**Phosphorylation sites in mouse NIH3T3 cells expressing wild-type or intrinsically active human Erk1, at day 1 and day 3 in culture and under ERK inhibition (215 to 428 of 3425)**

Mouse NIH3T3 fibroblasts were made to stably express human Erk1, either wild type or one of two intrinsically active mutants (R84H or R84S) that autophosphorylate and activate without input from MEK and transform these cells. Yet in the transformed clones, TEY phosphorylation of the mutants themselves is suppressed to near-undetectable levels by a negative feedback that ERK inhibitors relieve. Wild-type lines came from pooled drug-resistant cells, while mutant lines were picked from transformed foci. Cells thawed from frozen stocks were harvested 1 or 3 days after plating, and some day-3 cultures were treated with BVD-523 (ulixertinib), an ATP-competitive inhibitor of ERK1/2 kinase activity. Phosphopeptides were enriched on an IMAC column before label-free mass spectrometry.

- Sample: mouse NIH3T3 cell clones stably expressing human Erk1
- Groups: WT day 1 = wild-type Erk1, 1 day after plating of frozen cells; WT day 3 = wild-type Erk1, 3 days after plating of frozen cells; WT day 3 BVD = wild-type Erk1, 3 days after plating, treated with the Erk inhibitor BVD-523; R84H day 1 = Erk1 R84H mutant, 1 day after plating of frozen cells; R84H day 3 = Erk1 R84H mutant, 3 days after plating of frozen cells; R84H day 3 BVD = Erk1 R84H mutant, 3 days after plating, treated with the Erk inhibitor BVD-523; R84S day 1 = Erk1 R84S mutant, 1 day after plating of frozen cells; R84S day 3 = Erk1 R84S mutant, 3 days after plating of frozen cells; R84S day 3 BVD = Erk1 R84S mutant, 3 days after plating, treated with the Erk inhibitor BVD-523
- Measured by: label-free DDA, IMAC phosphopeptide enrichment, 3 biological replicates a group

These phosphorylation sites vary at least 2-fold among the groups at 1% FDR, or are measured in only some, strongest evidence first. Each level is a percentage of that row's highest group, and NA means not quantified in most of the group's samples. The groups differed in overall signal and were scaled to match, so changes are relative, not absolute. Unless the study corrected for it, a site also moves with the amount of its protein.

| gene name | site | accession | WT day 1 | WT day 3 | WT day 3 BVD | R84H day 1 | R84H day 3 | R84H day 3 BVD | R84S day 1 | R84S day 3 | R84S day 3 BVD |
| --- | --- | --- | --- | --- | --- | --- | --- | --- | --- | --- | --- |
| Jpt1 | S87 | P97825 | 21 | 50 | 100 | 22 | 34 | 49 | 16 | 34 | 70 |
| Pakap | T215 | O54931 | 100 | NA | 13 | 50 | 7 | NA | 66 | 18 | 11 |
| Mtmr10 | S603 | Q7TPM9 | 68 | 56 | 14 | 100 | 16 | 12 | 89 | 48 | 12 |
| Cavin2 | S296 | Q63918 | 100 | 52 | 13 | 46 | 9 | 11 | 95 | 60 | 13 |
| Fez1 | S298 | Q8K0X8 | 50 | 32 | NA | 82 | 9 | NA | 100 | 39 | NA |
| Taok2 | S480 | Q6ZQ29 | 96 | 99 | NA | 100 | 13 | 13 | 80 | 55 | NA |
| Arhgef17 | S414 | Q80U35 | 89 | 92 | NA | 100 | 18 | 20 | 94 | 77 | 16 |
| Baiap2 | T361 | Q8BKX1 | 56 | 97 | 22 | 89 | 14 | 12 | 100 | 68 | 21 |
| Ufd1 | S247 | P70362 | 100 | 21 | 15 | 82 | 34 | 29 | 91 | 41 | 33 |
| Csnk1d | S382 | Q9DC28 | 87 | 54 | 18 | 100 | 13 | 15 | 72 | 52 | 18 |
| Taok1 | S445 | Q5F2E8 | 98 | 100 | 30 | 80 | 61 | 23 | 95 | 86 | 15 |
| Cenpe | S2383 | Q6RT24 | 89 | 19 | 22 | 68 | 11 | NA | 100 | 20 | 12 |
| Prpf40a | S934 | Q9R1C7 | 5 | 20 | 44 | 6 | 90 | 47 | 14 | 31 | 100 |
| Mki67 | T1175 | E9PVX6 | 85 | 15 | NA | 86 | 16 | 17 | 100 | 33 | 15 |
| Mki67 | S1587 | E9PVX6 | 100 | 23 | 9 | 92 | 15 | 17 | 97 | 50 | 15 |
| Pds5b | T1121 | Q4VA53 | 100 | 17 | 16 | 85 | 19 | 23 | 95 | 32 | 25 |
| Mki67 | S2934 | E9PVX6 | 100 | 17 | 15 | 75 | 16 | 18 | 79 | 32 | 20 |
| Rsl1d1 | S326 | Q8BVY0 | 100 | 14 | NA | 61 | 11 | 13 | 87 | 24 | NA |
| Srrm2 | S2335 | Q8BTI8 | 84 | 39 | 12 | 100 | NA | NA | 78 | NA | 10 |
| Mki67 | S767 | E9PVX6 | 72 | 32 | 14 | 100 | 20 | 27 | 99 | 41 | 31 |
| Zdhhc5 | S380 | Q8VDZ4 | 100 | 80 | 30 | 98 | 21 | 19 | 91 | 83 | 19 |
| Synpo | S535 | Q8CC35 | 100 | 51 | 20 | 76 | 22 | 15 | 90 | 41 | 10 |
| Bag3 | S270 | Q9JLV1 | 100 | 66 | 12 | 90 | 14 | 8 | 81 | 58 | 8 |
| Ptpn21 | S590 | Q62136 | 100 | 85 | NA | 82 | NA | 12 | 91 | NA | 9 |
| Stat5a | Y694 | P42230 | 10 | 67 | 100 | 14 | NA | 39 | 10 | 47 | 39 |
| Tbc1d12 | S205 | Q6A039 | 72 | 100 | 32 | 86 | 31 | 15 | 87 | 72 | 13 |
| Pacs2 | S387 | Q3V3Q7 | 75 | 100 | 39 | 59 | 12 | 14 | 54 | 42 | 13 |
| Nme2 | S120 | Q01768 | 86 | 100 | 26 | 77 | 9 | 14 | 80 | 54 | 14 |
| Topors | S568 | Q80Z37 | 87 | 94 | NA | 100 | NA | 15 | 90 | 77 | 14 |
| Ndrg3 | S331 | Q9QYF9 | 100 | 100 | 46 | 97 | 22 | 14 | 78 | 57 | 23 |
| Rab11fip5 | S188 | Q8R361 | 100 | 74 | 20 | 91 | 14 | 13 | 76 | 45 | 11 |
| Kdm2a | S422 | P59997 | 14 | 38 | 45 | 20 | 100 | 95 | 17 | 97 | 75 |
| Cdk18 | S109 | Q04899 | 100 | 63 | 26 | 52 | 15 | 12 | 62 | 38 | 15 |
| Obi1 | S715 | Q8K2Y0 | 95 | 37 | NA | 100 | 18 | 16 | 91 | 48 | 18 |
| Tmpo | T298 | Q61029 | 71 | 23 | NA | 71 | NA | 8 | 100 | 43 | NA |
| Fancd2 | S10 | Q80V62 | 100 | 54 | 50 | 44 | 18 | 13 | 51 | 34 | 14 |
| Vcan | S2589 | Q62059 | NA | 7 | NA | 7 | 60 | 68 | 6 | 20 | 100 |
| Clspn | S1265 | Q80YR7 | 80 | 23 | 10 | 100 | 17 | 15 | NA | 44 | 21 |
| Pola2 | T130 | P33611 | 100 | NA | 6 | 82 | NA | NA | 81 | 37 | NA |
| Wiz | S1045 | O88286 | 87 | 41 | 10 | 80 | 27 | 23 | 100 | 97 | 32 |
| Marcks | S138 | P26645 | 55 | 100 | 17 | 32 | 28 | 17 | 59 | 67 | 21 |
| Anln | S259 | Q8K298 | 83 | 16 | 10 | 61 | 21 | 24 | 100 | 33 | 34 |
| Wiz | S1370 | O88286 | 77 | 18 | NA | 77 | 23 | 20 | 100 | 27 | 15 |
| Afap1 | S549 | Q80YS6 | 66 | 100 | 25 | 73 | 9 | 8 | 53 | 34 | 10 |
| Esyt2 | S663 | Q3TZZ7 | 100 | 54 | NA | 72 | 11 | 5 | 78 | 35 | NA |
| Mycn | S62 | P03966 | 77 | 49 | 29 | 88 | 57 | 14 | 100 | 61 | 19 |
| Pikfyve | S307 | Q9Z1T6 | 100 | 90 | 25 | 78 | NA | 12 | 79 | 41 | NA |
| Sun1 | S48 | Q9D666 | 100 | 15 | NA | 83 | NA | 9 | 96 | 17 | NA |
| Tom1 | T174 | O88746 | 100 | 18 | 16 | 58 | 19 | 12 | 55 | 20 | 10 |
| Parn | S573 | Q8VDG3 | 47 | 69 | 100 | 8 | 75 | 70 | 40 | 56 | 93 |
| Bcar3 | S370 | Q9QZK2 | 100 | 42 | 17 | 73 | 10 | 11 | 87 | 36 | 10 |
| Ppfibp1 | S484 | Q8C8U0 | 99 | 91 | 33 | 73 | 12 | 21 | 100 | 56 | 15 |
| Nde1 | S282 | Q9CZA6 | 69 | 16 | NA | 100 | 15 | 14 | 98 | 29 | 27 |
| Hells | S486 | Q60848 | 83 | 15 | 11 | 82 | 16 | 15 | 100 | 32 | 18 |
| Mki67 | S1825 | E9PVX6 | 54 | 15 | NA | 60 | 16 | 10 | 100 | 33 | 11 |
| Itprid2 | S736 | Q922B9 | 11 | 33 | 52 | NA | 84 | 100 | 14 | 61 | 73 |
| Clcc1 | S433 | Q99LI2 | 100 | 100 | 21 | 44 | 28 | 9 | 26 | 23 | 6 |
| Npm1 | S252 | Q61937 | 90 | 17 | 16 | 88 | 40 | 53 | 100 | 52 | 59 |
| Eef2k | S444 | O08796 | 20 | 67 | 93 | 25 | 74 | 99 | 17 | 60 | 100 |
| Bod1l | S795 | E9Q6J5 | 100 | 92 | 18 | 63 | 8 | 14 | 64 | 63 | NA |
| Myo18a | S140 | Q9JMH9 | 77 | 93 | 23 | 65 | 10 | NA | 100 | 66 | NA |
| Chaf1b | S465 | Q9D0N7 | 100 | 43 | NA | 95 | 27 | 14 | 92 | 65 | 22 |
| Zfp36l2 | S127 | P23949 | 62 | 100 | 19 | 50 | 11 | NA | 60 | 51 | 6 |
| Thrap3 | S211 | Q569Z6 | 12 | 29 | 58 | 23 | 68 | 78 | 22 | 100 | 73 |
| Rpl19 | S189 | P84099 | 5 | 48 | 39 | 11 | 80 | NA | NA | 100 | 54 |
| Iws1 | S198 | Q8C1D8 | 10 | 24 | 52 | 17 | 97 | 62 | 6 | 33 | 100 |
| Incenp | S72 | Q9WU62 | 100 | 26 | NA | 72 | 17 | 18 | 93 | 34 | 19 |
| Npm1 | S139 | Q61937 | 100 | 25 | 22 | 84 | 9 | 11 | 66 | NA | 13 |
| Pdcd4 | S457 | Q61823 | 28 | 82 | 100 | 10 | 33 | 39 | 10 | 44 | 31 |
| Map7d1 | S454 | A2AJI0 | 73 | 59 | 11 | 38 | 21 | 15 | 100 | 30 | 15 |
| Cdc20 | S41 | Q9JJ66 | 68 | NA | NA | 90 | NA | 9 | 100 | 40 | 18 |
| Fam110c | S350 | Q8VE94 | 23 | 11 | NA | 100 | 41 | 24 | 69 | 40 | 26 |
| Tsc2 | S981 | Q61037 | 87 | 84 | NA | 100 | 12 | NA | 90 | 32 | NA |
| Tmcc3 | S216 | Q8R310 | 97 | 53 | 18 | 87 | 16 | 14 | 100 | 38 | 15 |
| Eif4ebp1 | T10 | Q60876 | 100 | 24 | 13 | 57 | NA | 12 | 53 | 20 | 16 |
| Bclaf1 | S420 | Q8K019 | 19 | 66 | NA | 100 | 5 | NA | 69 | 46 | NA |
| Vim | S459 | P20152 | 100 | 17 | 26 | 83 | 44 | 59 | 98 | 55 | 50 |
| Adgrl2 | S1437 | Q8JZZ7 | 79 | 100 | 32 | 99 | 17 | 24 | 73 | 47 | 21 |
| Tpd52l2 | S180 | Q9CYZ2 | 50 | 95 | 10 | 68 | 22 | 32 | 55 | 100 | 29 |
| Rsrc2 | S163 | A2RTL5 | NA | 5 | 58 | 5 | 34 | 100 | NA | 8 | 46 |
| Huwe1 | S3127 | Q7TMY8 | 91 | 23 | NA | 100 | 15 | 14 | 94 | 50 | 15 |
| Rab11fip5 | S640 | Q8R361 | 49 | 100 | 14 | NA | 29 | 11 | 66 | 71 | 27 |
| Baz1a | S284 | O88379 | 81 | 21 | 16 | 85 | 19 | 21 | 100 | 38 | 23 |
| Nop58 | S304 | Q6DFW4 | NA | 19 | 33 | 9 | 75 | 100 | 11 | 30 | 37 |
| Sun2 | S83 | Q8BJS4 | 100 | 16 | NA | 70 | 6 | 15 | 94 | 30 | 15 |
| Stim1 | S575 | P70302 | 100 | 47 | 23 | 91 | 9 | 13 | 68 | 17 | 8 |
| Rps6ka4 | S745 | Q9Z2B9 | 69 | 75 | 31 | 100 | 14 | 15 | 84 | 57 | NA |
| Inf2 | S1228 | Q0GNC1 | 10 | 12 | 51 | 22 | 64 | 94 | 17 | 25 | 100 |
| Prrc2c | S1242 | Q3TLH4 | 18 | 9 | 26 | 15 | 51 | 100 | 6 | 9 | 92 |
| Tns2 | S1003 | Q8CGB6 | 100 | 55 | 6 | 20 | 12 | 11 | 59 | 46 | 20 |
| Pkm | T41 | P52480 | NA | 8 | NA | 63 | 100 | 86 | 33 | 33 | 50 |
| Nolc1 | T212 | E9Q5C9 | 46 | 37 | 18 | 100 | 17 | 10 | 84 | 46 | 16 |
| Sugp1 | S134 | Q8CH02 | 100 | 32 | 31 | 93 | 17 | 25 | 86 | 40 | 22 |
| Jpt2 | S97 | Q6PGH2 | 100 | 50 | 27 | 90 | 18 | 16 | 96 | 40 | 19 |
| Tbc1d10b | S664 | Q8BHL3 | 87 | 49 | 33 | 100 | 26 | 30 | 86 | 44 | 19 |
| Trpm7 | S1403 | Q923J1 | 80 | 82 | NA | 100 | 11 | 24 | 79 | 56 | NA |
| Bclaf1 | S523 | Q8K019 | 36 | 66 | NA | 74 | 16 | 11 | 72 | 100 | NA |
| Mvb12a | S168 | Q78HU3 | 93 | 100 | 17 | 96 | 24 | 22 | 78 | 96 | 21 |
| Lats1 | S463 | Q8BYR2 | 65 | 64 | 24 | 100 | 23 | 21 | 73 | 58 | 13 |
| Khdrbs1 | T33 | Q60749 | 92 | 25 | 17 | 87 | NA | 11 | 100 | 40 | 8 |
| Cdk17 | S146 | Q8K0D0 | 89 | 100 | 35 | 66 | 22 | 17 | 72 | 44 | 19 |
| Micall1 | S626 | Q8BGT6 | 100 | 52 | NA | NA | NA | 12 | NA | NA | 7 |
| Ppp2r5a | S42 | Q6PD03 | 22 | 100 | NA | 37 | 6 | NA | 72 | 35 | 5 |
| Srrm1 | S795 | Q52KI8 | 16 | 42 | 100 | 17 | 83 | 79 | 15 | 35 | 92 |
| Prkd1 | S245 | Q62101 | 14 | 15 | 58 | 17 | 26 | 100 | 11 | 43 | 81 |
| Pakap | S223 | O54931 | 100 | NA | NA | 41 | NA | 4 | 65 | NA | 18 |
| Cacna1a | S2273 | P97445 | 45 | 100 | 75 | NA | 10 | 15 | 13 | 15 | NA |
| Nop56 | S314 | Q9D6Z1 | 14 | 27 | 49 | 13 | 88 | 100 | 18 | 47 | 47 |
| Sun2 | S281 | Q8BJS4 | 30 | 100 | 100 | 10 | 59 | 88 | 10 | 40 | 38 |
| Lysmd2 | S5 | Q9D7V2 | 94 | 33 | NA | 89 | 20 | 21 | 100 | 41 | 19 |
| Brd4 | S1153 | Q9ESU6 | 88 | 100 | 44 | 84 | 24 | 25 | 81 | 69 | 17 |
| Tmpo | S411 | Q61033 | NA | 6 | 46 | 16 | 30 | 90 | 14 | 15 | 100 |
| Tns3 | S769 | Q5SSZ5 | 56 | 100 | 58 | 29 | 20 | 10 | 42 | 33 | 20 |
| Cic | S2299 | Q924A2 | 65 | 100 | 100 | 67 | 96 | 17 | 48 | 71 | 20 |
| Srrm2 | S1537 | Q8BTI8 | 8 | 33 | 83 | 11 | 87 | 100 | 8 | 37 | 98 |
| Thoc5 | T328 | Q8BKT7 | 100 | 73 | 80 | 28 | 17 | NA | NA | NA | 12 |
| Kdm2a | T550 | P59997 | 91 | 25 | NA | 71 | NA | 9 | 100 | 31 | NA |
| Flnc | S2237 | Q8VHX6 | 100 | 49 | 8 | 56 | 9 | 12 | 57 | 29 | 10 |
| Arhgap21 | S1848 | Q6DFV3 | 100 | 97 | 27 | 68 | 12 | 13 | NA | 64 | 11 |
| Agfg1 | T177 | Q8K2K6 | 61 | 39 | NA | 100 | 9 | NA | 66 | 15 | NA |
| Mki67 | S1000 | E9PVX6 | 92 | 21 | NA | 100 | 16 | 22 | 92 | 37 | 15 |
| Septin9 | T143 | Q80UG5 | 73 | 33 | 18 | 100 | NA | 7 | 95 | 28 | 6 |
| Prr11 | S315 | Q8BHE0 | 70 | NA | NA | 100 | 10 | 17 | 77 | 19 | 16 |
| Mcmbp | T160 | Q8R3C0 | 52 | 37 | NA | 100 | NA | 11 | 77 | 35 | 11 |
| Fn1 | S285 | P11276 | 15 | 27 | 48 | 14 | 100 | 99 | 16 | 70 | 95 |
| Dock7 | S888 | Q8R1A4 | 86 | 74 | 31 | 100 | 14 | 14 | 92 | 46 | 13 |
| Bcar3 | S271 | Q9QZK2 | 43 | 100 | 42 | 34 | 15 | 15 | 28 | 65 | 17 |
| Pea15 | S116 | Q62048 | 41 | 68 | 100 | 18 | 51 | 93 | 14 | 26 | 97 |
| Sh3pxd2a | S1047 | O89032 | 100 | 29 | 14 | NA | 15 | 11 | 76 | 27 | 13 |
| Dpysl3 | S518 | Q62188 | 68 | NA | NA | 84 | NA | 10 | 100 | NA | 16 |
| Errfi1 | S301 | Q99JZ7 | 25 | 100 | 19 | 73 | 76 | 17 | 56 | 69 | 25 |
| Serbp1 | S234 | Q9CY58 | 100 | 42 | 15 | 97 | 24 | 26 | 98 | 49 | 21 |
| Ptpn13 | S1954 | Q64512 | 87 | NA | NA | 100 | 11 | 20 | NA | 28 | 9 |
| Irf2bp1 | S66 | Q8R3Y8 | 69 | 58 | 6 | 100 | NA | NA | 77 | 19 | NA |
| Ybx1 | S100 | P62960 | 97 | 100 | 52 | 44 | 36 | 20 | 64 | 54 | 17 |
| Champ1 | S394 | Q8K327 | 49 | 22 | 15 | 64 | 34 | 20 | 100 | 40 | 27 |
| Cc2d1b | S520 | Q8BRN9 | 78 | 21 | 12 | 72 | 28 | 28 | 100 | 41 | 21 |
| Ifi202 | S37 | Q9R002 | 16 | 12 | 12 | 100 | 99 | 90 | 43 | 35 | 48 |
| Pak1 | T212 | O88643 | 68 | 27 | 19 | 100 | 32 | 17 | 91 | 35 | 22 |
| Pcyt1a | S319 | P49586 | 28 | 51 | 100 | 30 | 71 | 38 | 10 | 54 | 44 |
| Larp1 | T765 | Q6ZQ58 | 48 | 100 | 20 | 19 | 18 | 9 | 37 | 55 | 7 |
| Abi1 | S296 | Q8CBW3 | 66 | 80 | 29 | 100 | 21 | 15 | 82 | 50 | 13 |
| Ap1m1 | T152 | P35585 | 100 | 81 | NA | 92 | 10 | 13 | 82 | 36 | 6 |
| Dbnl | S291 | Q62418 | 100 | 43 | 25 | 52 | 14 | 16 | 77 | 28 | 15 |
| Clip1 | T286 | Q922J3 | 100 | 13 | 9 | 42 | 8 | 9 | NA | 28 | NA |
| Mcph1 | S327 | Q7TT79 | 60 | 21 | 21 | 67 | 19 | 11 | 100 | 27 | 18 |
| Srrm2 | S1685 | Q8BTI8 | 24 | 41 | 49 | 16 | 100 | 83 | 11 | 57 | 97 |
| Tprn | S184 | A2AI08 | 100 | 59 | NA | 63 | 17 | 15 | 83 | 61 | NA |
| Anln | T192 | Q8K298 | 98 | 11 | NA | 100 | NA | NA | 95 | 17 | NA |
| Rps20 | T9 | P60867 | 53 | 37 | 23 | 100 | 18 | 14 | 52 | 24 | 11 |
| Zc3hc1 | S406 | Q80YV2 | 100 | 99 | 63 | 67 | 34 | 16 | 61 | 54 | 23 |
| Ndrg1 | S336 | Q62433 | 58 | 100 | NA | 55 | 72 | 11 | 67 | 54 | 14 |
| Ap1m1 | T154 | P35585 | 99 | 73 | NA | 76 | NA | 8 | 100 | 26 | NA |
| Srrm2 | S1683 | Q8BTI8 | 14 | 16 | 46 | NA | 100 | 90 | 7 | 40 | 73 |
| Champ1 | S298 | Q8K327 | 68 | 50 | NA | 100 | NA | NA | 84 | 37 | 12 |
| Stat5b | Y699 | P42232 | 15 | 100 | 98 | 17 | 18 | 36 | 13 | 42 | 42 |
| Mybbp1a | T1277 | Q7TPV4 | 78 | 17 | NA | 93 | 20 | 14 | 100 | 33 | 22 |
| Ncbp1 | S22 | Q3UYV9 | 100 | 62 | 21 | 40 | 32 | NA | 52 | 25 | 11 |
| Map3k2 | S153 | Q61083 | 71 | 79 | 44 | 91 | 31 | 20 | 68 | 100 | 19 |
| Ccdc102a | S12 | Q3TMW1 | 100 | 54 | 20 | 58 | 18 | 17 | 78 | 29 | 16 |
| Otud5 | S165 | Q3U2S4 | NA | NA | NA | 10 | 70 | 92 | 80 | NA | 100 |
| Epb41l2 | S86 | O70318 | 66 | 100 | NA | 96 | 17 | 20 | 86 | 83 | 32 |
| Srrm2 | S1825 | Q8BTI8 | 12 | 31 | 93 | 27 | 100 | 74 | 11 | 38 | 83 |
| Rmdn3 | S193 | Q3UJU9 | 27 | 22 | 100 | 33 | 96 | 85 | 22 | 30 | 81 |
| Eml3 | S177 | Q8VC03 | 60 | 100 | 16 | 82 | 15 | 9 | 68 | 87 | 15 |
| Phldb1 | S387 | Q6PDH0 | 60 | 12 | NA | 100 | NA | NA | 81 | 11 | NA |
| Aldoa | S46 | P05064 | 12 | 15 | 17 | 15 | 100 | 83 | 15 | 51 | 43 |
| Srrm2 | S1458 | Q8BTI8 | NA | 4 | 28 | NA | 11 | 55 | 7 | NA | 100 |
| Mki67 | T3021 | E9PVX6 | 100 | 19 | 15 | 86 | 32 | 33 | 80 | 50 | 27 |
| Lrrfip1 | S16 | Q3UZ39 | 75 | 17 | 16 | 91 | 54 | 55 | 100 | 63 | 67 |
| Larp4b | S400 | Q6A0A2 | 85 | 68 | 17 | 73 | NA | 19 | 100 | 51 | 14 |
| Itpr3 | S934 | P70227 | 58 | 100 | 37 | 39 | 27 | 15 | 43 | 71 | 19 |
| Inf2 | S1212 | Q0GNC1 | 8 | 17 | 50 | 22 | 78 | 100 | 25 | 36 | 70 |
| Ablim1 | S670 | Q8K4G5 | 100 | 68 | NA | 12 | 7 | 10 | 34 | 13 | 20 |
| Ufd1 | S299 | P70362 | 100 | 67 | 24 | 65 | 11 | 13 | 70 | 67 | 12 |
| Tjp1 | S1411 | P39447 | 100 | 35 | NA | 53 | 16 | 19 | 89 | 84 | 24 |
| Ercc6l | S852 | Q8BHK9 | 100 | NA | NA | 9 | 37 | 55 | 92 | 69 | 65 |
| Grem2 | S56 | O88273 | 83 | 33 | 19 | 100 | 50 | 51 | 82 | 33 | 19 |
| Map4 | S914 | P27546 | 74 | 100 | 33 | 88 | 21 | 21 | 49 | 33 | 13 |
| Nfx1 | S81 | B1AY10 | 70 | 46 | 20 | 69 | 30 | 25 | 100 | NA | 28 |
| Thrap3 | S53 | Q569Z6 | 7 | 36 | 46 | 12 | 76 | 100 | 6 | 22 | 79 |
| Lbr | S101 | Q3U9G9 | 71 | 50 | 8 | 83 | 39 | 29 | 77 | 100 | 24 |
| Thoc2 | S1393 | B1AZI6 | 79 | 23 | 23 | 68 | 29 | 18 | 100 | 32 | 23 |
| Bcl9l | S116 | Q67FY2 | 17 | 100 | 67 | 18 | 64 | 62 | 15 | 88 | 72 |
| Fip1l1 | S235 | Q9D824 | 100 | 22 | 22 | 82 | 39 | 39 | 100 | 60 | 44 |
| Esf1 | S689 | Q3V1V3 | 7 | NA | 46 | NA | 93 | 63 | 8 | 14 | 100 |
| Pakap | S348 | O54931 | 100 | 65 | 35 | 72 | 20 | 9 | 82 | 19 | 21 |
| Acaca | S79 | Q5SWU9 | 23 | 42 | 70 | 19 | 100 | 72 | 15 | 67 | 66 |
| Svil | S1077 | Q8K4L3 | 100 | 18 | NA | 89 | NA | 12 | NA | 20 | 15 |
| Arhgef12 | T736 | Q8R4H2 | 90 | 100 | 44 | 96 | 19 | 28 | 96 | 44 | 23 |
| Map1b | S1793 | P14873 | 69 | 100 | 23 | 35 | 37 | 19 | 79 | 89 | 43 |
| Mcm4 | T7 | P49717 | 100 | NA | NA | NA | NA | 3 | 57 | NA | 3 |
| Ctr9 | S1041 | Q62018 | 5 | 27 | 52 | NA | 24 | 92 | 8 | 34 | 100 |
| Cdc6 | S55 | O89033 | 100 | NA | NA | 84 | 16 | NA | NA | 23 | 13 |
| Sipa1l1 | S208 | Q8C0T5 | 51 | 84 | 23 | 100 | 19 | 24 | 76 | 93 | 26 |
| Tram2 | S332 | Q924Z5 | 32 | 100 | 46 | 26 | 43 | 16 | 31 | 74 | 21 |
| Dock7 | S440 | Q8R1A4 | 55 | 47 | 17 | 100 | 11 | 19 | 60 | 44 | 9 |
| Dbnl | T299 | Q62418 | 97 | 100 | 16 | 59 | 9 | 14 | 63 | 67 | 11 |
| Sipa1l3 | S1358 | G3X9J0 | 52 | 65 | 17 | 100 | 23 | 40 | 95 | 84 | 42 |
| Srgap3 | S858 | Q812A2 | 90 | 100 | 20 | 37 | NA | NA | 54 | 46 | 10 |
| Synpo | S805 | Q8CC35 | 60 | 22 | 19 | 100 | 18 | 11 | 81 | 21 | NA |
| Epn2 | S5 | Q8CHU3 | 50 | 74 | 20 | 100 | 11 | 11 | 50 | NA | 10 |
| Specc1 | S847 | Q5SXY1 | 75 | 26 | NA | 49 | 12 | NA | 100 | 36 | 12 |
| Dnajc5 | S10 | P60904 | 10 | NA | NA | 8 | 19 | 100 | NA | NA | 75 |
| Phldb2 | S203 | Q8K1N2 | 100 | 55 | 30 | 74 | 16 | 26 | 87 | NA | 12 |
| Dag1 | T788 | Q62165 | 86 | 100 | 38 | 64 | 27 | 21 | 64 | 88 | 19 |
| Tpx2 | T113 | A2APB8 | 100 | 15 | NA | 100 | NA | NA | 99 | 17 | NA |
| Sipa1l1 | S1547 | Q8C0T5 | 92 | 100 | 18 | 59 | NA | NA | 95 | 55 | 14 |
| Mxra7 | S118 | Q9CZH7 | 100 | 20 | 18 | 87 | 23 | 20 | 87 | 27 | 26 |
| Zc3h11a | S132 | Q6NZF1 | 81 | 24 | 18 | 100 | 18 | 17 | 83 | 42 | 17 |
| Cobll1 | S794 | Q3UMF0 | 82 | NA | NA | 100 | 9 | NA | 74 | 95 | NA |
| Otud7b | S100 | B2RUR8 | 49 | 72 | NA | NA | 12 | 9 | 62 | 100 | 16 |
| Ncl | T76 | P09405 | 100 | 9 | NA | 95 | NA | NA | 88 | 13 | NA |
| Irs2 | S1165 | P81122 | 100 | 55 | 41 | 38 | 32 | 18 | 62 | 56 | 28 |